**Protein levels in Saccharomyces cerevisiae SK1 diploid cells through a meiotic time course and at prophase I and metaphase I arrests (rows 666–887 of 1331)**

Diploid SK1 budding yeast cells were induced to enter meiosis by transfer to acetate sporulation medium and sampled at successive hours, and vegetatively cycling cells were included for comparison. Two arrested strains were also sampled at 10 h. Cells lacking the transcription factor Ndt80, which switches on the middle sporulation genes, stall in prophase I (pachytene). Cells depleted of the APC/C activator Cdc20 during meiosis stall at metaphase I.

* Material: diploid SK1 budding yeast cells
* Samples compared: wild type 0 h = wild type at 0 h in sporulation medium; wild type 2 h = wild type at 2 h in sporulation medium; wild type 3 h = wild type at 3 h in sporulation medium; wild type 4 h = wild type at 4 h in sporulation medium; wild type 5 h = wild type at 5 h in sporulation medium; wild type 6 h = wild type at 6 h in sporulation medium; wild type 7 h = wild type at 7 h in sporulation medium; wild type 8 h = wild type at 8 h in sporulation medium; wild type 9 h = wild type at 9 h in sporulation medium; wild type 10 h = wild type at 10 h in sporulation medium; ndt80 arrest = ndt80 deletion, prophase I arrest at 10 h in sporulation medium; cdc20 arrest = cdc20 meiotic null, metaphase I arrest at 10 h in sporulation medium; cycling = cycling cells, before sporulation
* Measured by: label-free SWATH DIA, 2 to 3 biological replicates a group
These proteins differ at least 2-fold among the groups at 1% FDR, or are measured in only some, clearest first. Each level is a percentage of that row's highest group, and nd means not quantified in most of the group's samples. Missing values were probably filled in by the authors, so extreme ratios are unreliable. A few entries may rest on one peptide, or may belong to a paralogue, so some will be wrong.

Id,Protein name,wild type 0 h,wild type 2 h,wild type 3 h,wild type 4 h,wild type 5 h,wild type 6 h,wild type 7 h,wild type 8 h,wild type 9 h,wild type 10 h,ndt80 arrest,cdc20 arrest,cycling
BCY1,cAMP-dependent protein kinase regulatory subunit,61,70,74,78,93,90,96,100,94,100,92,91,44
"c(""YNL301C",,73,79,73,70,62,62,57,52,38,46,57,53,100
TUL1,Transmembrane E3 ubiquitin-protein ligase 1,60,69,61,60,50,50,46,42,38,39,49,49,100
SAF1,SCF-associated factor 1,48,60,63,70,73,79,87,88,89,85,92,100,51
"c(""YIL133C",,68,70,61,64,55,58,53,51,40,45,49,50,100
DUG1,Cys-Gly metallodipeptidase DUG1,63,66,67,68,77,73,81,88,93,100,84,84,37
RFA1,Replication factor A protein 1,48,52,55,68,72,84,92,83,93,93,100,100,48
RPS10A,Small ribosomal subunit protein eS10A,19,42,25,20,29,27,37,34,17,32,37,43,100
RPS27B,Small ribosomal subunit protein eS27B,61,56,51,52,49,47,44,47,41,48,42,38,100
SMY2,Protein SMY2,100,80,57,50,52,46,42,44,47,45,50,45,90
PSP1,Protein PSP1,46,44,48,48,51,51,62,76,100,93,62,97,39
"c(""Q0075",,40,55,64,66,71,74,83,89,100,98,78,88,72
MIC60,MICOS complex subunit MIC60,100,96,87,77,77,74,69,65,62,60,74,66,46
RAD52,DNA repair and recombination protein RAD52,49,52,42,50,53,65,91,76,69,67,100,82,51
PUP2,Proteasome subunit alpha type-5,56,59,61,69,77,79,82,92,83,100,98,81,45
"c(""YCR005C",,58,65,73,66,57,100,91,85,68,86,79,60,13
RPA43,DNA-directed RNA polymerase I subunit RPA43,40,42,36,36,38,37,34,38,34,34,37,35,100
GCV3,"Glycine cleavage system H protein, mitochondrial",91,85,78,87,88,82,76,85,83,100,81,72,37
OTU1,Ubiquitin thioesterase OTU1,57,58,62,65,69,83,87,96,92,92,100,92,46
OPI3,Phosphatidyl-N-methylethanolamine N-methyltransferase,43,58,61,65,63,81,81,76,86,93,84,100,36
CLB4,G2/mitotic-specific cyclin-4,20,22,19,23,15,18,13,25,21,15,16,100,24
ATG40,Autophagy-related protein 40,32,38,48,39,34,44,48,51,74,70,39,100,31
UTP6,U3 small nucleolar RNA-associated protein 6,22,43,23,23,23,18,17,15,12,20,28,45,100
"c(""YFR015C",,64,72,74,76,63,73,78,71,80,84,77,100,34
ZPS1,Protein ZPS1,44,47,40,38,47,51,45,72,95,100,57,99,43
RPA12,DNA-directed RNA polymerase I subunit RPA12,47,47,45,48,46,45,43,49,46,51,42,39,100
RPN6,26S proteasome regulatory subunit RPN6,54,58,60,58,61,68,79,79,72,78,84,100,43
"c(""YBL039C",,28,39,41,34,43,36,41,35,30,39,36,46,100
YGL159W,Uncharacterized protein YGL159W,32,43,85,54,63,87,84,96,90,100,99,97,48
MAK16,Protein MAK16,46,33,30,31,33,26,33,26,33,32,34,24,100
ELO3,Fatty acid elongase 3,27,28,37,27,21,27,20,35,41,42,23,47,100
"c(""YDR099W",,63,68,70,79,80,86,87,100,87,98,82,87,44
RPL7A,Large ribosomal subunit protein uL30A,45,51,49,48,41,30,43,36,31,29,35,38,100
HIS5,Histidinol-phosphate aminotransferase,46,50,53,48,51,50,48,50,48,46,49,48,100
TCD2,tRNA threonylcarbamoyladenosine dehydratase 2,56,44,55,46,42,42,43,38,37,39,42,35,100
KRR1,KRR1 small subunit processome component,44,43,44,48,43,47,42,39,39,42,43,39,100
YML119W,Uncharacterized protein YML119W,24,21,28,24,23,21,21,52,48,43,21,100,27
CHS6,Chitin biosynthesis protein CHS6,55,57,44,57,45,42,37,36,30,35,38,32,100
PCM1,Phosphoacetylglucosamine mutase,51,48,51,47,50,49,50,59,69,65,47,100,72
RPP1B,Large ribosomal subunit protein P1B,63,51,45,45,47,43,38,41,39,44,35,31,100
MKK2,MAP kinase kinase MKK2/SSP33,19,19,16,20,15,12,11,15,19,12,15,12,100
DPH2,2-(3-amino-3-carboxypropyl)histidine synthase subunit 2,25,36,37,14,20,27,27,33,19,17,28,29,100
BDH1,"(R,R)-butanediol dehydrogenase",100,98,86,96,90,85,76,85,83,74,90,75,38
DOT5,Peroxiredoxin DOT5,66,68,71,76,79,81,86,90,97,100,86,100,48
ATP18,"ATP synthase subunit J, mitochondrial",92,100,90,79,88,68,68,76,53,82,66,59,32
"c(""YDL061C",,100,93,92,84,84,79,71,69,67,67,70,72,29
ORT1,Mitochondrial ornithine transporter 1,20,41,19,36,20,32,27,21,20,24,25,38,100
COA6,Cytochrome c oxidase assembly factor 6,100,93,81,69,80,73,68,69,63,73,80,60,38
MRPL3,Large ribosomal subunit protein mL44,93,88,81,68,53,58,52,39,40,43,50,43,100
MRP21,Small ribosomal subunit protein bS21m,100,89,78,73,65,56,57,53,41,43,54,44,83
YDL086W,Putative carboxymethylenebutenolidase,77,85,81,82,87,93,87,92,100,94,94,91,42
"c(""YIL013C",,38,47,47,54,57,67,80,82,88,92,79,100,49
TIM11,"ATP synthase subunit e, mitochondrial",98,100,87,85,74,74,68,68,64,59,59,57,39
PSR1,Phosphatase PSR1,50,52,47,53,46,47,38,36,36,37,36,42,100
"c(""YDR502C",,51,52,52,53,55,55,51,51,49,53,53,46,100
YJL045W,"Succinate dehydrogenase [ubiquinone] flavoprotein subunit 2, mitochondrial",96,99,100,84,78,89,71,67,67,68,79,31,24
GCN1,eIF-2-alpha kinase activator GCN1,58,60,55,57,51,56,56,46,45,42,55,53,100
URA2,Multifunctional protein URA2,71,71,67,64,58,59,59,52,49,48,55,66,100
HFD1,Fatty aldehyde dehydrogenase HFD1,79,83,97,92,88,97,99,92,90,93,100,97,44
GDA1,Guanosine-diphosphatase,38,38,43,42,43,38,38,36,30,42,33,41,100
MFT1,THO complex subunit MFT1,40,43,40,46,44,32,55,75,92,100,51,77,19
YDR115W,Large ribosomal subunit protein bL34m,100,79,80,68,61,64,48,47,41,36,49,48,92
TIF11,Eukaryotic translation initiation factor 1A,49,46,45,46,49,43,45,51,51,43,41,43,100
RPL3,Large ribosomal subunit protein uL3,69,72,68,62,59,58,56,48,43,40,54,57,100
RNR4,Ribonucleoside-diphosphate reductase small chain 2,52,54,50,52,51,50,51,49,47,51,51,49,100
SIP2,SNF1 protein kinase subunit beta-2,100,99,95,93,96,88,88,86,84,92,95,81,42
GCY1,Glycerol 2-dehydrogenase (NADP(+)),100,99,98,95,93,93,91,92,97,98,96,72,41
"c(""YBL087C",,58,57,57,57,53,51,49,48,43,48,48,41,100
ATP14,"ATP synthase subunit H, mitochondrial",100,96,82,65,70,63,51,64,63,67,55,45,34
SPO13,Meiosis-specific protein SPO13,31,22,36,29,44,35,47,27,27,24,100,48,20
MUM2,Protein MUM2,49,50,52,69,84,98,86,100,53,57,92,86,42
BRX1,Ribosome biogenesis protein BRX1,30,39,37,34,38,37,42,38,37,34,38,36,100
SLK19,Kinetochore protein SLK19,43,46,47,60,77,70,85,91,78,71,100,95,46
REI1,Cytoplasmic 60S subunit biogenesis factor REI1,44,49,44,44,40,38,37,45,52,44,42,37,100
YNR034W-A,Uncharacterized protein YNR034W-A,98,100,94,94,87,79,76,76,60,57,75,54,22
HOP1,Meiosis-specific protein HOP1,43,43,59,70,85,96,100,75,69,56,89,88,44
"c(""YLR270W",,76,88,94,88,89,97,89,92,93,97,100,93,43
RPL37B,Large ribosomal subunit protein eL37B,54,49,51,52,39,47,47,40,29,29,36,42,100
KAP123,Importin subunit beta-4,57,54,52,49,46,48,49,42,46,42,44,52,100
"c(""YFR023W",,33,26,37,31,36,30,42,55,49,46,29,100,26
YBL029C-A,UPF0768 protein YBL029C-A,25,39,45,45,59,59,68,70,100,89,59,31,14
"c(""YPL125W",,47,56,55,69,61,68,69,70,78,85,91,100,34
YAT2,Carnitine O-acetyltransferase YAT2,46,79,84,83,82,92,97,91,89,100,98,98,35
SAM1,S-adenosylmethionine synthase 1,49,54,58,50,53,51,45,47,48,46,48,45,100
ITT1,E3 ubiquitin-protein ligase ITT1,31,31,30,28,30,27,30,23,26,22,26,28,100
TYS1,"Tyrosine--tRNA ligase, cytoplasmic",53,51,54,53,51,53,52,58,61,64,47,59,100
CST9,Chromosome stability protein 9,24,19,24,37,54,54,50,26,20,23,100,25,17
NNR2,ATP-dependent (S)-NAD(P)H-hydrate dehydratase,63,73,69,73,74,74,80,84,91,80,86,100,43
PDR12,ATP-dependent permease PDR12,52,50,52,45,44,44,46,49,55,46,46,41,100
AGX1,Alanine--glyoxylate aminotransferase 1,100,90,85,76,74,71,70,69,66,65,73,62,36
YML131W,Uncharacterized membrane protein YML131W,60,54,59,58,58,52,46,46,40,42,40,42,100
GLN4,Glutamine--tRNA ligase,65,62,61,56,54,55,53,52,50,48,52,53,100
ADH6,NADP-dependent alcohol dehydrogenase 6,60,60,50,55,56,55,53,50,48,50,45,45,100
ATP17,"ATP synthase subunit f, mitochondrial",84,99,100,82,79,74,79,66,63,69,72,71,38
RRP15,Ribosomal RNA-processing protein 15,47,48,49,52,48,51,47,51,56,49,50,47,100
HIS4,Histidine biosynthesis trifunctional protein,36,32,31,36,35,36,32,32,39,31,30,29,100
TPK2,cAMP-dependent protein kinase type 2,55,67,69,71,58,66,65,71,75,83,70,100,35
"c(""YDR177W",,40,39,39,38,39,41,54,75,83,100,42,72,41
"c(""YKL126W",,55,59,65,68,74,86,89,79,86,77,90,100,45
"c(""YBR121C",,68,61,63,59,54,56,55,51,51,44,52,45,100
CDD1,Cytidine deaminase,38,29,23,34,46,29,53,76,100,87,22,69,34
RTT10,tRNA (34-2'-O)-methyltransferase regulator RTT10,53,43,50,43,31,35,31,32,35,34,40,31,100
"c(""YDR226W",,48,46,43,47,46,44,47,48,44,46,40,38,100
"c(""YPL058C",,55,51,47,50,54,53,51,50,53,49,52,46,100
YGR266W,Uncharacterized protein YGR266W,38,43,44,48,43,54,65,52,94,100,50,98,36
TRP3,Multifunctional tryptophan biosynthesis protein,40,49,44,46,44,43,46,45,40,44,45,44,100
CCS1,Superoxide dismutase 1 copper chaperone,57,45,41,38,44,38,40,42,36,37,44,31,100
"c(""YJR094W-A",,76,76,70,68,60,59,51,47,43,41,57,53,100
SDH3,"Succinate dehydrogenase [ubiquinone] cytochrome b subunit, mitochondrial",91,91,100,90,88,88,84,81,70,74,94,82,36
"c(""YLR432W",,46,41,47,41,36,37,35,36,36,36,40,31,100
SFC1,Succinate/fumarate mitochondrial transporter,90,100,88,87,71,72,68,57,52,57,83,65,38
ERG28,Ergosterol biosynthetic protein 28,59,60,58,60,52,54,53,47,42,43,51,52,100
FMP52,"Protein FMP52, mitochondrial",62,66,74,79,87,85,70,93,91,87,100,82,39
NDI1,"Rotenone-insensitive NADH-ubiquinone oxidoreductase, mitochondrial",85,100,100,95,93,91,91,87,81,80,89,89,44
NAB2,Nuclear polyadenylated RNA-binding protein NAB2,51,50,54,55,59,59,65,74,83,84,65,100,71
PTC3,Protein phosphatase 2C homolog 3,62,62,59,63,64,73,80,75,79,90,74,100,48
"c(""YLR029C",,67,73,67,61,53,56,54,46,42,40,54,54,100
PRE7,Proteasome subunit beta type-6,57,60,64,71,72,80,81,89,87,100,85,80,48
INP52,Polyphosphatidylinositol phosphatase INP52,93,100,95,86,93,89,82,90,90,87,97,78,42
"c(""YGL147C",,70,73,65,65,67,62,58,57,50,48,56,48,100
PUS1,tRNA pseudouridine synthase 1,35,44,41,35,37,38,30,34,26,27,34,37,100
MRPL44,Large ribosomal subunit protein mL53,100,91,87,73,66,59,64,52,53,52,52,37,66
RET1,DNA-directed RNA polymerase III subunit RPC2,40,33,36,40,36,34,30,30,30,36,37,56,100
UTR2,Congo red hypersensitive protein 2,43,49,43,43,42,43,43,47,48,43,32,37,100
RPL15A,Large ribosomal subunit protein eL15A,57,65,55,57,47,53,46,40,34,41,45,48,100
RRT14,Regulator of rDNA transcription protein 14,16,25,26,17,39,18,37,31,22,22,29,28,100
BUD20,Bud site selection protein 20,32,33,37,33,31,31,33,38,43,37,34,29,100
TIM10,Mitochondrial import inner membrane translocase subunit TIM10,100,94,70,69,68,55,46,59,49,49,47,37,79
HCA4,ATP-dependent RNA helicase HCA4,43,42,43,40,39,39,38,43,47,43,40,36,100
GTT1,Glutathione S-transferase 1,69,73,85,79,74,77,73,74,93,100,80,88,44
NCR1,NPC intracellular sterol transporter 1-related protein 1,28,41,46,44,26,39,59,65,67,78,60,100,29
MAM33,Mitochondrial acidic protein MAM33,100,88,76,71,69,59,58,56,57,57,57,43,59
RIM1,"Single-stranded DNA-binding protein RIM1, mitochondrial",66,66,65,61,71,66,61,76,78,100,57,68,32
SPC19,DASH complex subunit SPC19,63,56,55,68,87,85,88,100,84,78,96,95,30
SUI1,Eukaryotic translation initiation factor eIF-1,54,46,44,45,47,46,47,52,52,58,44,41,100
HSP10,"10 kDa heat shock protein, mitochondrial",100,88,66,64,68,57,50,54,50,58,55,37,73
MDG1,Signal transduction protein MDG1,69,81,80,73,88,85,86,96,99,100,82,84,42
ASC1,Small ribosomal subunit protein RACK1,61,57,56,57,56,53,50,49,45,47,51,44,100
HMT1,Protein arginine N-methyltransferase 1,44,45,47,47,46,43,46,42,37,48,39,48,100
PCS60,Oxalate--CoA ligase,99,100,99,100,82,83,80,79,85,87,88,94,48
GGC1,Mitochondrial GTP/GDP carrier protein 1,53,59,55,56,51,52,53,47,46,43,51,45,100
IMP4,U3 small nucleolar ribonucleoprotein protein IMP4,30,19,33,18,30,18,17,20,20,21,17,14,100
GGA1,ADP-ribosylation factor-binding protein GGA1,66,78,84,77,84,91,90,78,73,70,100,75,45
TYW1,S-adenosyl-L-methionine-dependent tRNA 4-demethylwyosine synthase,37,34,25,35,29,36,43,44,53,59,22,49,100
SSB2,Ribosome-associated molecular chaperone SSB2,58,59,57,59,54,54,48,49,46,46,44,42,100
RPN10,26S proteasome regulatory subunit RPN10,59,61,62,68,77,79,86,95,92,100,93,83,48
PUS7,Multisubstrate pseudouridine synthase 7,52,46,58,46,48,47,46,50,47,51,48,47,100
IMG2,Large ribosomal subunit protein mL49,100,75,77,70,74,64,56,57,51,46,64,46,69
IMO32,Probable alcohol acetyltransferase,100,92,94,82,70,77,85,69,79,74,90,71,39
RRP9,Ribosomal RNA-processing protein 9,34,45,40,38,39,39,42,34,44,36,47,35,100
YLR179C,Uncharacterized protein YLR179C,51,46,46,49,47,44,44,45,43,46,44,37,100
PRE10,Probable proteasome subunit alpha type-7,50,55,53,59,70,75,80,85,84,100,88,79,41
CAF20,Cap-associated protein CAF20,51,50,52,48,59,41,48,48,43,45,40,40,100
YLR345W,"Putative 6-phosphofructo-2-kinase/fructose-2,6-bisphosphatase YLR345W",58,53,70,64,62,75,86,77,96,80,70,100,34
PIN3,[PSI+] inducibility protein 3,77,79,86,78,87,87,82,93,97,100,82,71,42
SMI1,Cell wall assembly regulator SMI1,61,54,53,51,52,48,46,61,61,68,44,42,100
RPT5,26S proteasome regulatory subunit 6A,51,55,59,64,78,86,86,96,100,97,96,87,48
TIF5,Eukaryotic translation initiation factor 5,58,59,57,57,59,56,56,58,54,58,57,50,100
IMP3,U3 small nucleolar ribonucleoprotein protein IMP3,52,52,58,53,48,47,46,52,53,51,53,44,100
AIM2,Protein AIM2,74,74,78,83,86,100,90,96,95,94,88,85,45
TPS1,"Alpha,alpha-trehalose-phosphate synthase [UDP-forming] 56 kDa subunit",89,99,100,91,85,87,90,88,87,87,94,90,48
MIC19,MICOS complex subunit MIC19,100,86,84,85,82,76,70,73,64,72,73,58,42
YIP3,Prenylated Rab acceptor 1,48,49,52,55,53,57,69,65,68,75,61,100,75
NQM1,Transaldolase NQM1,48,59,64,63,66,72,76,77,85,82,98,100,27
GLT1,Glutamate synthase [NADH],51,53,55,53,52,51,50,57,59,50,52,46,100
SEC12,Guanine nucleotide-exchange factor SEC12,39,48,37,47,44,49,55,55,82,87,44,100,38
YBR062C,Uncharacterized RING finger protein YBR062C,40,50,36,43,71,58,87,100,60,64,90,37,32
RPN7,26S proteasome regulatory subunit RPN7,54,55,57,62,62,76,82,73,76,76,92,100,49
RTT103,Regulator of Ty1 transposition protein 103,44,44,53,40,55,61,76,80,90,100,97,96,39
EMW1,Essential for maintenance of the cell wall protein 1,55,52,42,54,41,36,40,36,41,41,39,43,100
SBA1,Co-chaperone protein SBA1,62,70,66,73,82,81,91,100,90,92,99,81,42
NPL4,Nuclear protein localization protein 4,52,62,63,64,64,79,88,80,86,78,92,100,47
"c(""YJL052W",,70,97,100,87,79,78,78,91,80,79,63,62,31
HSP60,"Heat shock protein 60, mitochondrial",100,95,87,84,80,69,65,62,60,65,67,48,90
"c(""YER062C",,82,61,58,50,44,40,38,40,36,40,38,40,100
ACB1,Acyl-CoA-binding protein,60,57,50,56,60,64,69,88,85,100,63,85,23
"c(""YFL046W",,96,90,80,75,91,75,76,100,87,91,87,87,32
AAC3,"ADP,ATP carrier protein 3",91,100,97,98,85,90,85,70,56,56,75,71,45
SQT1,Ribosome assembly protein SQT1,42,39,36,42,37,36,31,34,38,39,39,42,100
RPL7B,Large ribosomal subunit protein uL30B,43,42,34,39,40,41,39,36,29,27,41,29,100
YPR078C,Uncharacterized protein YPR078C,42,49,44,48,39,43,36,50,91,100,42,38,43
AIM6,Altered inheritance of mitochondria protein 6,52,52,49,51,50,61,72,100,50,66,57,80,36
"c(""YMR230W",,65,63,67,62,59,59,53,54,50,53,55,54,100
"c(""YJL130C",,46,58,54,60,52,53,49,44,39,42,46,47,100
DIF1,Damage-regulated import facilitator 1,53,39,44,44,49,41,47,98,75,100,44,92,41
PIR5,Cell wall protein PIR5,39,35,43,39,37,33,32,73,76,89,34,100,29
RPL22B,Large ribosomal subunit protein eL22B,27,32,27,41,26,29,21,19,23,22,23,20,100
RTN2,Reticulon-like protein 2,70,100,79,77,60,58,48,39,39,42,68,55,26
"c(""YGL135W",,67,64,64,61,56,59,53,49,41,49,58,50,100
UTP10,U3 small nucleolar RNA-associated protein 10,26,24,34,27,26,21,28,23,28,29,26,51,100
AAP1,Alanine/arginine aminopeptidase,50,51,52,46,47,45,54,50,51,49,48,49,100
SDO1,Ribosome maturation protein SDO1,33,36,41,35,39,33,37,37,40,43,41,37,100
ADE6,Phosphoribosylformylglycinamidine synthase,62,61,58,59,54,56,53,50,49,48,53,53,100
AIM41,"Altered inheritance of mitochondria protein 41, mitochondrial",82,89,87,90,92,89,89,93,87,92,100,93,38
TMA46,Translation machinery-associated protein 46,56,52,54,47,43,47,43,45,43,45,42,41,100
"c(""YJL190C",,77,75,73,70,68,67,58,60,49,53,65,50,100
MRPL51,Large ribosomal subunit protein mL43,100,97,99,78,78,68,69,56,51,53,73,45,82
YMR31,"Alpha-ketoglutarate dehydrogenase subunit 4, mitochondrial",89,87,86,83,89,81,77,85,89,100,81,76,45
MRP7,Large ribosomal subunit protein bL27m,100,95,88,75,52,70,59,35,35,40,50,37,76
ESF2,Pre-rRNA-processing protein ESF2,36,35,45,40,53,36,50,38,36,38,48,44,100
TMA19,Translationally-controlled tumor protein homolog,66,62,58,57,54,53,49,52,48,56,45,39,100
MRPL15,Large ribosomal subunit protein mL57,91,90,77,70,74,61,54,49,53,50,56,45,100
"c(""YHL001W",,75,76,74,73,62,65,61,51,46,47,65,54,100
EMG1,Ribosomal RNA small subunit methyltransferase NEP1,52,47,52,48,53,51,49,50,49,50,51,48,100
UTP18,U3 small nucleolar RNA-associated protein 18,39,43,48,39,34,35,39,40,49,34,39,34,100
PHO13,4-nitrophenylphosphatase,100,70,65,59,48,50,48,51,65,65,38,51,89
"c(""YGL120C",,35,40,37,32,38,32,42,33,31,31,39,43,100
BFR2,Protein BFR2,49,54,51,51,49,49,47,47,46,44,52,43,100
ISC10,Meiosis-specific protein ISC10,40,36,41,42,40,36,30,40,45,40,34,100,42
"c(""UNDEF_SK1_214-1260",,55,55,70,81,73,59,83,66,100,95,83,81,26
TPA1,"Prolyl 3,4-dihydroxylase TPA1",45,47,46,43,45,46,39,42,43,48,49,51,100
RRB1,Ribosome assembly protein RRB1,55,57,55,55,56,52,55,50,55,59,49,47,100
IME2,Meiosis induction protein kinase IME2/SME1,48,51,44,56,49,56,66,69,66,63,50,100,41
PET9,"ADP,ATP carrier protein 2",91,100,99,87,79,84,72,65,55,56,75,67,48
RPL15B,Large ribosomal subunit protein eL15B,54,55,58,54,49,49,45,40,39,39,46,51,100
RIB3,"3,4-dihydroxy-2-butanone 4-phosphate synthase",67,61,60,65,67,57,55,63,52,57,51,42,100
"c(""YFL008W",,31,39,32,59,65,78,78,70,56,34,74,100,28
RPN13,26S proteasome regulatory subunit RPN13,52,51,60,59,70,75,81,84,92,100,90,83,47
MPM1,Mitochondrial peculiar membrane protein 1,95,95,98,87,100,83,88,86,81,91,91,80,46
APD1,Actin patches distal protein 1,45,47,50,52,63,65,81,76,93,82,100,87,58
"c(""YGR127W",,42,58,62,68,79,81,85,95,90,100,93,85,37
CCC1,Protein CCC1,44,44,49,53,46,56,59,71,100,97,50,96,57